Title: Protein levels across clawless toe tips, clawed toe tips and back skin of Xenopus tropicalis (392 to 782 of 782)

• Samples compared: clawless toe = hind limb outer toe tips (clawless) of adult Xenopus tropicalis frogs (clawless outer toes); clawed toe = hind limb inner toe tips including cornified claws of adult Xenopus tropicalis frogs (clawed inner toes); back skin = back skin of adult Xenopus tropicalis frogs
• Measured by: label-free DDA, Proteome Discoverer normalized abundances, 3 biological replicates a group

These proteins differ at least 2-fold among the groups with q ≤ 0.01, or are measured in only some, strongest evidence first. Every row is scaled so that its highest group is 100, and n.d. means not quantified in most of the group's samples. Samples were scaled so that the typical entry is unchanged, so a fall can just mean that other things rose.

gene name,accession,name,clawless toe,clawed toe,back skin
A0A6I8ST73,A0A6I8ST73,H15 domain-containing protein,35,100,19
ctcf,A0A6I8Q146,CCCTC-binding factor,49,100,19
gyg1,Q6P328,Glycogenin,36,22,100
cnn2,Q6NVQ5,Calponin,100,27,94
atp1a1,Q6P1S7,Sodium/potassium-transporting ATPase subunit alpha,44,100,28
f13a1,A0A6I8QSC0,"Coagulation factor XIII, A1 polypeptide",31,15,100
trim29,A0A8J1JUI4,tripartite motif-containing protein 29 isoform X2,59,100,21
pir,A0A6I8T0Z4,Pirin,100,23,26
fam120c,A0A8J1ILA1,constitutive coactivator of PPAR-gamma-like protein 2 isoform X1,27,100,35
gapvd1,A0A8J0R658,GTPase-activating protein and VPS9 domain-containing protein 1 isoform X1,41,100,28
hbd,Q6DET0,Hemoglobin subunit delta,100,79,22
ttr,A0A803JDQ2,Transthyretin,89,26,100
itih4,A0A6I8SSC0,Inter-alpha-trypsin inhibitor heavy chain family member 4,71,25,100
itga6,A0A6I8RG79,Integrin subunit alpha 6,51,100,23
gfpt1,A0A6I8SX76,glutamine--fructose-6-phosphate transaminase (isomerizing),22,31,100
actn1,A0A8J0STJ6,alpha-actinin-1 isoform X1,35,41,100
rpl10a,A0A6I8QWL3,Ribosomal protein,31,100,54
col4a6,A0A6I8RXV9,"Collagen, type IV, alpha 6",62,100,28
bcap31,F7C2T3,Endoplasmic reticulum transmembrane protein,24,100,75
hmgb3,A0A803K4Z4,High mobility group box 3,29,24,100
sae1,Q28DS0,SUMO-activating enzyme subunit 1,23,100,34
cavin2,A0A803JHS3,Caveolae-associated protein 2,100,33,100
diaph2,A0A8J1IQ35,protein diaphanous homolog 2 isoform X2,100,71,15
hnrnpl,F6V4Z5,Heterogeneous nuclear ribonucleoprotein L,100,100,26
rpn2,A0A6I8RW67,Dolichyl-diphosphooligosaccharide--protein glycosyltransferase subunit 2,33,80,100
LOC100125139,A4QNC8,LOC100125139 protein,25,28,100
col5a3,A0A6I8R9G6,"Collagen, type V, alpha 3",100,36,18
myh14,A0A6I8T0J3,"Myosin, heavy chain 14, non-muscle",52,100,28
eif2s2,A0A803KHF0,Eukaryotic translation initiation factor 2 subunit beta,29,100,46
zbtb1,F7B0D7,RNA helicase,41,100,25
coro7,A0A6I8QPT0,Coronin,100,66,29
gldc,A0A8J0QJH4,Glycine cleavage system P protein,39,16,100
hint2,A0A803JAB9,Histidine triad nucleotide binding protein 2,100,25,99
rpl27a,A0A803J9F7,60S ribosomal protein L27a,100,26,94
msn,A0A6I8QMU2,Moesin,33,41,100
sumf1,Q28H18,Sulfatase-modifying factor 1,23,100,53
hprt1,F6PU83,Hypoxanthine phosphoribosyltransferase,100,33,70
ccdc6,F7C8E0,Coiled-coil domain containing 6,25,100,30
XENTR_v90026260mg,A0A1B8XVD3,Late embryogenesis abundant protein,66,100,22
serpinh1,A0A8J0QQ98,Serpin H1,24,23,100
mrc2,A0A6I8RJC3,Mannose receptor C type 2,27,69,100
eif5,A0A6I8SZC0,Eukaryotic translation initiation factor 5,100,21,62
endou,F6PRX4,Protein endoU,35,100,29
eloc,Q28H26,Elongin-C,100,27,100
spr,B0BML7,Sepiapterin reductase,37,30,100
klc1,A0A6I8PNY7,Kinesin light chain,100,63,28
nt5c2,A0A6I8SJB3,Cytosolic purine 5'-nucleotidase,20,100,62
txn,A0A6I8RCP1,Thioredoxin,26,41,100
ilf2,A0A803JM25,Interleukin enhancer-binding factor 2 homolog,100,30,89
lmnb2,A0A6I8S2R6,Lamin-B2,59,100,24
LOC100145591,B1H3B0,maleylacetoacetate isomerase,18,77,100
rps19,A0A6I8RJS4,40S ribosomal protein S19,68,100,29
capn11,A0A8J1JI49,calpain-11 isoform X1,24,100,53
hnrnpd,A0A803KL05,AUF1,29,23,100
LOC100497003,A0A6I8RWS1,Nicotinamide N-methyltransferase,40,19,100
umps,A0A803J3X1,Uridine 5'-monophosphate synthase,18,100,18
sptbn2,A0A8J0SD73,Spectrin beta chain,28,100,29
gls,A0A6I8RCG3,glutaminase,59,100,28
myef2,B1H2J9,Myelin expression factor 2,61,100,29
rida,Q28GJ3,2-iminobutanoate/2-iminopropanoate deaminase,35,34,100
aldh9a1,Q6DJQ3,4-trimethylaminobutyraldehyde dehydrogenase,68,33,100
adss1,Q6DIW6,Adenylosuccinate synthetase isozyme 1,52,100,28
rac1,Q6GL60,Rac family small GTPase 1,69,23,100
ddx3x,A0A6I8R4B6,RNA helicase,54,100,27
XENTR_v90028266mg,A0A1B8XTN6,60S ribosomal protein L13a,33,100,56
banf1,A0A8J0QX05,barrier-to-autointegration factor,76,33,100
LOC100487636,A0A8J0T2G2,chymotrypsin inhibitor Ani s 6,34,100,22
pdlim7,A0A803K3N8,PDZ and LIM domain 7,30,29,100
rab25,Q66KL6,"RAB25, member RAS oncogene family",43,100,19
hpcal1,Q28IM6,Hippocalcin-like protein 1,100,33,58
cct5,Q6P2Y0,T-complex protein 1 subunit epsilon,100,61,36
eps15,F7E426,Epidermal growth factor receptor pathway substrate 15,100,22,50
LOC100496158,A0A8J0QQF8,Glutathione S-transferase,100,41,33
mtdh,A0A6I8SCE6,Metadherin,28,68,100
hba4,Q38IV9,Alpha globin larval-7,100,27,20
atp5pb,Q6P8D3,ATP synthase subunit b,40,100,30
nudt9,A0A803KES1,Nudix hydrolase 9,33,100,52
ezr,A0A6I8Q8X8,Ezrin,37,100,36
lamc1,A0A6I8RMG4,Laminin subunit gamma-1,78,27,100
psma7,Q6P8E6,Proteasome subunit alpha type,74,100,35
serpina3k-prov,Q5M911,Serpina3k-prov protein,100,27,86
ninj2,A0A803K4K9,Ninjurin-2,42,100,28
sptbn1,A0A8J0QFZ2,Spectrin beta chain,85,27,100
LOC100037901,A0A803KBE2,Hemoglobin subunit delta,100,96,25
uba3,A0A6I8RB41,NEDD8-activating enzyme E1 catalytic subunit,100,30,54
ppp2r2a,Q5XGH9,Serine/threonine-protein phosphatase 2A 55 kDa regulatory subunit B,56,100,30
col12a1,A0A6I8SQF8,"Collagen, type XII, alpha 1",29,32,100
etf1,P62498,Eukaryotic peptide chain release factor subunit 1,29,75,100
cops3,Q28IV6,COP9 signalosome complex subunit 3,33,100,39
tardbp,Q28F51,TAR DNA-binding protein 43,100,34,31
ddost,B1H3C9,Dolichyl-diphosphooligosaccharide--protein glycosyltransferase 48 kDa subunit,32,78,100
ppl,A0A6I8RZW6,Periplakin,89,100,24
psmb4,Q28BW4,Proteasome subunit beta,100,25,91
larp1,A0A8J1J6V4,la-related protein 1 isoform X3,57,27,100
mat1a,A9JTV0,S-adenosylmethionine synthase,20,26,100
wars1,F6VSS1,"Tryptophan--tRNA ligase, cytoplasmic",100,27,94
scp2,A0A6I8QCP1,Sterol carrier protein 2,100,23,89
lama4,A0A6I8SML1,Laminin subunit alpha 4,100,35,74
gusb,A0A6I8QND4,Glucuronidase beta,28,100,33
uqcrc1,A0A8J1JDJ3,"cytochrome b-c1 complex subunit 1, mitochondrial isoform X1",29,41,100
eif4g1,F7CS15,"Eukaryotic translation initiation factor 4 gamma, 1",32,100,39
eno1,B0BMH7,phosphopyruvate hydratase,23,100,30
lnpep,A0A6I8T1J3,Aminopeptidase,32,57,100
LOC734128,Q5HZC6,LOC734128 protein,89,35,100
smad2,Q5U4Q3,Mothers against decapentaplegic homolog,30,100,51
EIF3C,A0A1B8XV82,Eukaryotic translation initiation factor 3 subunit C,28,100,27
p3h1,A1A5F1,procollagen-proline 3-dioxygenase,27,26,100
pof1b,Q28GA3,"Premature ovarian failure, 1B",72,100,23
eprs1,A0A8J1JM71,bifunctional glutamate/proline--tRNA ligase isoform X2,39,100,80
angpt4.2,Q28F86,ADP-ribosylation factor-like 10B,35,100,27
trim69.1,A0A6I8RQM0,"Tripartite motif-containing 69, gene 1",100,20,58
ppm1b,A0A803JAJ1,"Protein phosphatase, Mg2+/Mn2+-dependent 1B",100,88,29
cotl1,Q28HS5,Coactosin-like 1,42,100,29
snrpd2,Q6DDC4,Small nuclear ribonucleoprotein Sm D2,32,100,29
anxa1.3,A0A803JDS0,Annexin,100,65,21
gspt1,A0A8J0PH13,eukaryotic peptide chain release factor GTP-binding subunit ERF3A,100,48,28
micos13,A0A6I8Q3U0,MICOS complex subunit MIC13,28,100,40
gorasp2,F6T9T0,Golgi reassembly stacking protein 2,79,29,100
tubb6,G1K3L3,Tubulin beta chain,100,25,81
kpna3,Q28EX2,Importin subunit alpha,55,34,100
rps9,Q6DFN8,40S ribosomal protein S9,33,100,55
LOC100495238,A0A8J0QW31,Uncharacterized protein LOC100495238,22,38,100
rps15a,A4IH66,40S ribosomal protein S15a,37,100,38
rpl23,Q5M8X1,60S ribosomal protein L23,100,32,87
abce1,Q6GL91,ATP-binding cassette sub-family E member 1,31,100,45
XB5889096,A0A6I8R118,"Myosin-binding protein C, fast-type-like",33,100,26
scml4,Q6DEQ5,40S ribosomal protein S20,53,100,37
cldn4,Q28IP0,Claudin,71,100,28
timm44,B1H2R9,Mitochondrial import inner membrane translocase subunit TIM44,92,32,100
pcmt1,Q5BKH1,Protein-L-isoaspartate O-methyltransferase,100,38,78
vsnl1,A0A803K914,Visinin-like protein 1,100,26,30
arcn1,A0A803JJ66,Coatomer subunit delta,39,100,71
gsr,A0A6I8RRT3,Glutathione reductase,32,41,100
copa,B2GUD5,Coatomer subunit alpha,38,100,98
tnc,A0A6I8R917,Tenascin C,32,100,38
letm1,A0A6I8RA97,Mitochondrial proton/calcium exchanger protein,40,100,22
nop58,Q6P364,NOP58 ribonucleoprotein,36,100,41
anxa6,A0A6I8RKF2,Annexin,47,38,100
mgc69473,Q6NVN6,Uncharacterized protein LOC407914,36,100,39
serbp1,F7AZG2,SERPINE1 mRNA binding protein 1,100,84,37
acat2,Q6P802,Acetyl-CoA acetyltransferase 2,100,29,61
rae1,A0A803KB59,Rae1 protein homolog,63,100,33
farsb,Q5EBG3,Phenylalanine--tRNA ligase beta subunit,32,100,44
acaa1,A0A7D9NJK6,Acetyl-CoA acyltransferase 1,100,37,96
tst,A4QNC5,Tst protein,71,100,35
hba-l8,P08422,Hemoglobin subunit alpha-3,100,43,25
stxbp3,Q28E93,Syntaxin-binding protein 3,35,28,100
itgb1,A0A6I8Q6T1,Integrin beta,79,38,100
hypk,A0A6I8Q906,Huntingtin interacting protein K,100,44,25
atp5mg,F6Z1X5,ATP synthase subunit,38,100,63
fbp1,Q6P8F7,fructose-bisphosphatase,74,40,100
rps10,F6TC31,Ribosomal protein S10,50,100,35
niban2,B0JZU6,LOC100145245 protein,51,100,40
sar1a,Q6P4X3,GTP-binding protein SAR1a,79,35,100
qdpr,Q5HZU9,Quinoid dihydropteridine reductase,34,78,100
ogdh,A0A6I8SYF4,oxoglutarate dehydrogenase (succinyl-transferring),63,100,31
copg1,Q6P4J2,Coatomer subunit gamma,39,100,91
akr1a1,Q28FD1,Aldo-keto reductase family 1 member A1,32,26,100
rock1,A0A6I8T093,non-specific serine/threonine protein kinase,45,100,28
aldob,Q6P7Y9,Fructose-bisphosphate aldolase,50,42,100
hsd17b6,Q5M8I0,Hydroxysteroid (17-beta) dehydrogenase 6 precursor,33,51,100
LOC100144965,B0BM49,LOC100144965 protein,87,100,32
rtraf,A0A8J0QSU5,"RNA transcription, translation and transport factor protein",68,26,100
tmed10,A0A803KK13,Transmembrane emp24-like-trafficking protein 10 (yeast),39,49,100
rps24,A0A6I8PUV2,40S ribosomal protein S24,53,38,100
mapre1,Q6P848,Microtubule-associated protein RP/EB family member 1,54,100,40
sptan1,A0A6I8SVI1,"Spectrin, alpha, non-erythrocytic 1",57,100,37
znf326,A0A8J0SIK0,DBIRD complex subunit ZNF326 isoform X1,89,100,35
pls1,F7DUB7,LOC100170476 protein,95,41,100
bcat1,A0A803JSL7,Branched-chain-amino-acid aminotransferase,39,78,100
pitpnb,Q6P895,"Phosphatidylinositol transfer protein, beta",100,34,42
arl3,A0A6I8SQS8,ADP ribosylation factor-like GTPase 3,100,36,56
LOC549411,A4IGX7,aminoacyl-tRNA hydrolase,36,47,100
A0A803JX05,A0A803JX05,Heterogeneous nuclear ribonucleoprotein A0,45,29,100
ppia,F6ZR16,Peptidyl-prolyl cis-trans isomerase,76,100,38
psma4,Q66JK8,Proteasome subunit alpha type,100,74,36
hpgds,Q6DES8,Hematopoietic Prostaglandin D synthase,38,79,100
fkbp3,Q28IB7,peptidylprolyl isomerase,100,24,52
glo1,Q5BL69,Lactoylglutathione lyase,66,36,100
A0A803JZX9,A0A803JZX9,Protein NipSnap homolog 3A-like,33,100,35
hes4,A0A5S6K3W3,Fatty acid synthase,43,100,30
prdx2,A0A1B8Y413,Peroxiredoxin 2,100,40,26
coq9,Q5RJV0,"Ubiquinone biosynthesis protein COQ9, mitochondrial",95,100,34
hadha,A0A6I8Q5H6,enoyl-CoA hydratase,52,100,43
prkar1a,Q5BL84,Protein kinase cAMP-dependent type I regulatory subunit alpha,40,100,100
gemin7,Q28F59,Novel protein orthologous to chromosome 6 open reading frame 55,58,100,28
lsm3,A9JSD0,U6 snRNA-associated Sm-like protein LSm3,44,100,41
tubb4,Q6P2W6,Elongation factor Tu,100,98,43
blvrb,A0A6I8SEW4,Biliverdin reductase B,100,34,51
ywhaz,Q6P4Z5,14-3-3 protein zeta,45,100,42
itga2,A0A6I8SH64,Integrin subunit alpha 2,100,26,52
srsf1,Q6DII2,Serine/arginine-rich splicing factor 1,42,100,27
pdcd6ip,Q5XGJ5,Programmed cell death 6-interacting protein,100,43,82
nmral1,A0A8J0PIR0,NmrA-like family domain containing 1,32,32,100
eif3b,A0A8J0PIE0,Eukaryotic translation initiation factor 3 subunit B,34,100,45
HBA-L4,Q38IW2,alpha Globin larval-4,57,100,29
farsa,A0A8J0SC96,phenylalanine--tRNA ligase,85,100,27
rbbp7,Q6P315,Histone-binding protein RBBP7,100,63,36
A0A803J454,A0A803J454,Perlwapin-like,100,75,26
dkc1,A0A6I8SD94,"Dyskeratosis congenita 1, dyskerin",30,100,47
tmem35b,A0A6I8PVX2,Transmembrane protein 35B,26,100,70
aldh18a1,A0A6I8S8K0,Delta-1-pyrroline-5-carboxylate synthase,41,64,100
eif3a,A4II09,Eukaryotic translation initiation factor 3 subunit A,34,100,64
srp54,Q6P862,Signal recognition particle 54 kDa protein,75,26,100
cav2,Q5FVY9,Caveolin,100,28,97
LOC100488106,A0A8J0QX37,Peptidyl-prolyl cis-trans isomerase,100,40,68
txnrd3,A0A6I8RXR0,thioredoxin-disulfide reductase,100,34,39
psme1,Q28IE2,Proteasome (Prosome macropain) activator subunit 1 (Pa28 alpha),42,100,50
pygm,Q6NV69,"Alpha-1,4 glucan phosphorylase",86,36,100
myadm,A0A5S6LJF9,Myeloid-associated differentiation marker homolog,39,44,100
fubp3,A0A6I8PJF6,Far upstream element binding protein 3,70,100,39
elavl1,A0A6I8RQW5,ELAV-like protein,100,73,29
gby,A0A8J0QUY2,cytoglobin,100,31,50
pgm5,A0A6I8QC40,Phosphoglucomutase 5,42,32,100
dab2,A0A6I8RBX7,"Dab, mitogen-responsive phosphoprotein, homolog 2",100,62,36
apex1,A0A803JZR4,DNA-(apurinic or apyrimidinic site) endonuclease,100,85,33
hnrnpu,A0A6I8QCB0,Heterogeneous nuclear ribonucleoprotein U (scaffold attachment factor A),72,100,28
ndrg2,A0A8J0SK36,Protein NDRG2,100,40,76
serpinb11,A0A6I8QEI3,"Serpin peptidase inhibitor, clade B (ovalbumin), member 11",100,41,95
hnrnpa2b1,F6TA19,Heterogeneous nuclear ribonucleoprotein A2/B1,100,60,33
hspa8,A0A6I8RH81,Heat shock protein family A (Hsp70) member 8,79,100,42
rps18,F7DL49,40S ribosomal protein S18,65,100,31
ssr1,Q28EA7,Translocon-associated protein subunit alpha,46,40,100
ctnnb1,Q28GC2,"Catenin (Cadherin-associated protein), beta 1, 88kDa",58,100,43
ppa2,F7E3Z3,inorganic diphosphatase,100,70,41
pacsin3,A0A6I8RPN6,Protein kinase C and casein kinase substrate in neurons 3,28,100,68
cops4,A0A6I8QYC1,COP9 signalosome complex subunit 4,46,100,38
rtn4,F6ZNT8,Reticulon,57,100,37
hsp90b1,Q28BS3,"Heat shock protein 90kDa beta (Grp94), member 1",43,100,78
rcn3,A0A6I8PRB6,Reticulocalbin 3,41,83,100
txndc5,F7EN21,protein disulfide-isomerase,91,45,100
rpl38,F7BSQ1,60S ribosomal protein L38,68,32,100
psmd11,F6XBL2,26S proteasome non-ATPase regulatory subunit 11,61,100,44
crkl,Q6P8B4,V-crk sarcoma virus CT10 oncogene homolog-like,100,39,43
hnrnpa3,A0A803KIQ9,Heterogeneous nuclear ribonucleoprotein A3,100,34,29
tpp2,A0A8J0QMU4,Tripeptidyl-peptidase 2,48,100,36
pfn2,B3DLT3,Profilin,67,38,100
gsk3a,Q5BJ34,ADP-ribosylation factor,66,42,100
uchl3,Q28GY5,Ubiquitin carboxyl-terminal hydrolase,96,100,45
slc25a1,Q6P1T7,"Solute carrier family 25 (Mitochondrial carrier citrate transporter), member 1",38,64,100
me2,Q5EC53,Malic enzyme,100,45,42
rtcb,A0A5S6LT01,RNA-splicing ligase RtcB homolog,72,100,40
tbp,G1K3D5,Thioredoxin domain-containing protein 12,100,41,84
skp1,A0A803KII3,S-phase kinase-associated protein 1,72,100,38
acly,A0A6I8QYX1,ATP-citrate synthase,100,33,84
LOC100498622,A0A6I8Q0P3,Sex hormone-binding globulin,53,35,100
aldh7a1,Q28GS6,aldehyde dehydrogenase (NAD(+)),80,43,100
ttll12,A0A803K6H5,Tubulin tyrosine ligase-like 12,100,35,66
ralb,A4IHU1,small monomeric GTPase,97,38,100
ctnnd1,B2GUD2,Ctnnd1 protein,38,100,44
serpinf1,A0A803JMI4,"Serpin peptidase inhibitor, clade F (alpha-2 antiplasmin, pigment epithelium-derived factor), member 1",43,40,100
csnk2a1,A0A6I8PUC9,"Casein kinase 2, alpha 1 polypeptide",57,100,37
ak4,A0A803JVY4,"Adenylate kinase 4, mitochondrial",100,39,90
actb,Q6NVA9,"Actin, cytoplasmic 1",47,39,100
idh3b,B0BM21,Isocitrate dehydrogenase,100,59,37
hcfc1,A0A8J0SLM0,host cell factor 1 isoform X1,68,100,30
sec31a,A0A8J0SZT5,protein transport protein Sec31A isoform X5,100,36,63
uqcrfs1,Q6PBC5,"Cytochrome b-c1 complex subunit Rieske, mitochondrial",100,39,76
itgb4,A0A6I8R291,Integrin beta,56,100,46
polr2e,A0A6I8R2A2,DNA-directed RNA polymerase II subunit E,100,34,79
rab2a,F7A3D5,"RAB2A, member RAS oncogene family",47,38,100
rps26,Q6DDC9,40S ribosomal protein S26,100,39,84
rpl24,B0BMF6,60S ribosomal protein L24,33,52,100
endoul,A0A6I8R8N9,Protein endoU,98,33,100
cd44,F6PZ03,CD44 antigen,42,100,46
LOC100135405,A9UMU1,Catechol O-methyltransferase,87,100,41
gsto2,Q28I27,Glutathione S-transferase omega,41,73,100
hspa12a,A0A6I8RCQ0,Heat shock protein family A (Hsp70) member 12A,100,86,34
hsdl2,Q66KC4,Hydroxysteroid dehydrogenase-like protein 2,100,68,40
nt5c1a,Q6P646,"5'-nucleotidase, cytosolic IA",100,98,41
eif4a1,Q5XGH1,RNA helicase,54,100,46
XENTR_v90030200mg,A0A1B8Y7C9,Collagen alpha-1(XXVIII) chain,100,53,41
acadvl,A0A803JR71,Acyl-CoA dehydrogenase very long chain,33,68,100
trappc3,Q5BKN1,Trafficking protein particle complex subunit,37,89,100
nme2,Q6AZK9,Nucleoside diphosphate kinase,41,100,73
A0A5G3JDL4,A0A5G3JDL4,Carboxylic ester hydrolase,36,100,40
got2,Q28F67,"Aspartate aminotransferase, mitochondrial",100,97,46
ppp2r1b,F7AAX3,"Protein phosphatase 2 regulatory subunit A, beta",100,40,54
eif3e,A0A6I8RS04,Eukaryotic translation initiation factor 3 subunit E,33,100,59
npl,F6VAE9,N-acetylneuraminate lyase,55,38,100
XENTR_v900276441mg,A0A1B8XU39,ZnF_CDGSH domain-containing protein,100,33,36
cpe,F7DEN5,Carboxypeptidase E,36,100,76
eif4a3.1,A0A6I8Q7G6,RNA helicase,66,100,39
pgd,A0A6I8QLA7,"6-phosphogluconate dehydrogenase, decarboxylating",57,100,44
fkbp10,A0A6I8SRH4,peptidylprolyl isomerase,40,59,100
actg1,Q6P378,"Actin, cytoplasmic 2",47,35,100
hspa4,Q6P3M8,Heat shock 70 kDa protein 4,57,100,41
arpc1a,F7BJ13,Actin-related protein 2/3 complex subunit,100,94,43
ddah2,Q6DJ04,dimethylargininase,63,42,100
erh,A0A6I8Q9M9,Enhancer of rudimentary homolog,75,100,46
cbr1.2,A0A6I8S0I2,carbonyl reductase (NADPH),100,87,41
mcts1,Q6DER1,Malignant T-cell-amplified sequence 1,100,38,64
cltc,A0A6I8SSX0,Clathrin heavy chain,47,100,51
pebp1.2,A0A803J5N1,"Phosphatidylethanolamine-binding protein 1, gene 2",92,46,100
emilin2,A0A803KCV3,Elastin microfibril interfacer 2,91,43,100
avil,A0A7D9NKF1,Advillin,45,36,100
A0A803J2G3,A0A803J2G3,Cystatin domain-containing protein,47,52,100
stip1,A0A6I8S6G4,Stress-induced-phosphoprotein 1,78,100,35
fah,A0A6I8QWA6,Fumarylacetoacetase,36,50,100
cd2ap,B2GU86,CD2-associated protein,100,39,77
ahsg,Q5M8J9,Alpha-2-HS-glycoprotein,45,100,37
rab11a,Q28HH1,"RAB11A, member RAS oncogene family",82,100,38
hspa2,A0A6I8QIN1,Heat shock protein family A (Hsp70) member 2,100,51,48
eif6,A0A6I8PSU9,Eukaryotic translation initiation factor 6,77,100,47
pitpna,A4IH89,Phosphatidylinositol transfer protein alpha,100,36,81
tpi1,A0A6I8RW99,Triosephosphate isomerase,100,43,62
dbt,Q28E15,Dihydrolipoamide acetyltransferase component of pyruvate dehydrogenase complex,51,100,39
rpl21,Q6DFM7,60S ribosomal protein L21,94,46,100
rack1,Q6DIV0,"Guanine nucleotide binding protein (G protein), beta polypeptide",50,100,80
rpn1,Q6P1S9,Dolichyl-diphosphooligosaccharide--protein glycosyltransferase subunit 1,46,99,100
khsrp,A0A6I8QEK1,KH-type splicing regulatory protein,60,100,48
ndufa10,Q5M8K6,"NADH dehydrogenase [ubiquinone] 1 alpha subcomplex subunit 10, mitochondrial",67,100,40
cct4,A0A6I8SDC8,T-complex protein 1 subunit delta,63,49,100
clint1,F6XMH8,Clathrin interactor 1,100,51,36
sars1,A0A6I8S351,serine--tRNA ligase,50,100,40
tuba1c,Q6P8G7,Tubulin alpha chain,40,92,100
ywhaq,Q5BL40,14-3-3 protein theta,63,100,41
A0A803K6C5,A0A803K6C5,Proteasome subunit alpha type-1,100,93,41
taldo1,A0A6I8Q8Y6,Transaldolase,55,100,49
cox5a,A0A6I8T1R8,"Cytochrome c oxidase subunit 5A, mitochondrial",59,100,47
glg1,A0A8J0QHJ4,Golgi apparatus protein 1,37,100,61
XB5967085,A0A803K096,MAC-inhibitory protein,84,100,38
XENTR_v90029495mg,A0A1B8XYE3,von Willebrand factor A domain containing 5A,82,38,100
pgls,A0A6I8QGW7,6-phosphogluconolactonase,100,47,73
hspd1,A0A803KIS9,"60 kDa heat shock protein, mitochondrial",47,44,100
psmc6,Q6P307,26S protease regulatory subunit 10B,100,82,43
flna,A0A8J0T665,filamin-A isoform X3,50,53,100
krt78.3,A0A6I8S576,"Keratin 78, gene 4",100,51,37
A0A803JZQ9,A0A803JZQ9,Poly [ADP-ribose] polymerase,55,45,100
rpl7,A0A803KHR9,60S ribosomal protein L7,45,100,50
tcp1,A0A6I8T009,T-complex protein 1 subunit alpha,66,100,44
u2af2,Q6NVN9,Splicing factor U2AF subunit,100,43,99
XENTR_v900304111mg,A0A1B8XX17,Nuclear mitotic apparatus protein 1,100,47,44
sub1,Q6DJR3,Activated RNA polymerase II transcriptional coactivator p15,46,100,46
lrrc20,A0A803KL53,Leucine rich repeat containing 20,100,53,44
ndufab1,Q6AZL3,Acyl carrier protein,100,40,67
LOC100145026,B0BME0,40S ribosomal protein S17,99,42,100
bpnt1,F6TC68,"3'(2'), 5'-bisphosphate nucleotidase 1",55,44,100
gnai3,Q5I080,G protein subunit alpha i3,42,100,75
pgm2,Q28IZ2,Phosphoglucomutase-2,97,100,45
rpl8,Q6PBF0,Large ribosomal subunit protein uL2,51,100,48
A0A803K2M3,A0A803K2M3,Cytochrome c domain-containing protein,100,97,47
ptx3,F6VKJ0,Pentraxin 3,100,42,72
fh,A0A8J0QLH1,"Fumarate hydratase, mitochondrial",100,47,80
psma2,Q28GV0,Proteasome subunit alpha type,100,48,40
sephs1,A0A803KC01,"selenide, water dikinase",100,97,45
cd109,A0A6I8PMF1,CD109 antigen,44,100,62
cyfip1,A0A6I8RU01,Cytoplasmic FMR1-interacting protein,40,58,100
pdlim5,A0A6I8RYN6,PDZ and LIM domain 5,100,47,72
rpl12,Q28FK6,60S ribosomal protein L12,68,100,49
psma3,Q5PPP6,Proteasome subunit alpha type,78,100,47
gcn1,A0A803J579,"GCN1, eIF2 alpha kinase activator homolog",41,100,68
acaa2,A0A6I8RGB7,"3-ketoacyl-CoA thiolase, mitochondrial isoform X1",100,74,49
hnrnpa1,A0A6I8R3E7,Helix-destabilizing protein,100,76,41
rps4x,A0A8J1IN17,40S ribosomal protein S4,52,100,48
atp5pd,F6W0P9,"ATP synthase subunit d, mitochondrial",100,46,89
ruvbl2,F6V8F8,RuvB-like helicase,41,100,80
tbcb,F7BMV7,Tubulin-folding cofactor B,43,100,92
tpd52,A0A803K9H9,Tumor protein D52,85,49,100
acat1,Q5BKN8,"Acetyl-CoA acetyltransferase, mitochondrial",68,49,100
LOC101730710,F6TAT2,Glutathione S-transferase,45,100,44
gphn,A0A8J0T583,gephyrin isoform X14,48,100,58
abi3bp,A0A8J1J4H1,target of Nesh-SH3 isoform X14,100,42,64
A0A803J2L5,A0A803J2L5,Protein disulfide-isomerase A5,43,74,100
anapc15,A0A5S6NXR8,Proteasome subunit alpha type,52,100,46
acss2.1,A0A6I8SLN0,propionate--CoA ligase,100,42,48
LOC407938,Q6NVR4,Dipeptidyl peptidase 1,47,100,76
dld,A0A6I8RYB7,Dihydrolipoyl dehydrogenase,84,100,47
uggt1,A0A8J0QRZ4,UDP-glucose:glycoprotein glucosyltransferase 1 isoform X3,47,80,100
rps11,Q6DEP5,40S ribosomal protein S11,50,100,45
g3bp1,F6VEE7,GTPase activating protein (SH3 domain) binding protein 1,100,78,50
btf3l4,Q5M8V0,Transcription factor BTF3 homolog 4,100,78,45
psmb5,A0A6I8R356,Proteasome subunit beta,100,56,43
LOC594880,Q5BKI1,LOC594880 protein,100,61,43
acads,F7CCV2,Acyl-CoA dehydrogenase short chain,100,50,43
lamc2,A0A6I8Q9Q7,Laminin subunit gamma-2,48,100,53
pdcd4,Q6DFN6,Programmed cell death protein 4,50,100,80
hsd17b10,Q28CR9,3-hydroxyacyl-CoA dehydrogenase type-2,100,50,85
LOC100496329,A0A803KEM0,Bifunctional protein GlmU,100,44,85
tm2d3,F6RTD9,Thioredoxin-like 1,100,53,50
calu,Q28BT4,Calumenin,82,43,100
grk5,A0A803JPX4,G protein-coupled receptor kinase 5,100,45,52
csnk1a1,A0A8J0SF65,casein kinase I isoform X4,46,100,98
nup62,A0A803JL64,Nucleoporin 62kDa,100,48,52
nqo1,A0A6I8SF54,"NAD(P)H dehydrogenase, quinone 1",100,81,47
trim28,A0A6I8RL88,Tripartite motif-containing 28,100,46,59
rpl32,A0A6I8R301,Provisional ortholog of ribosomal protein L32,100,48,73
yars1,A0A6I8PN41,Tyrosine--tRNA ligase,62,50,100
hebp2,Q28H95,Novel protein,67,47,100
rangap1,B1H2L8,Ran GTPase-activating protein 1,48,100,52
A0A803JQG9,A0A803JQG9,Poly [ADP-ribose] polymerase,49,50,100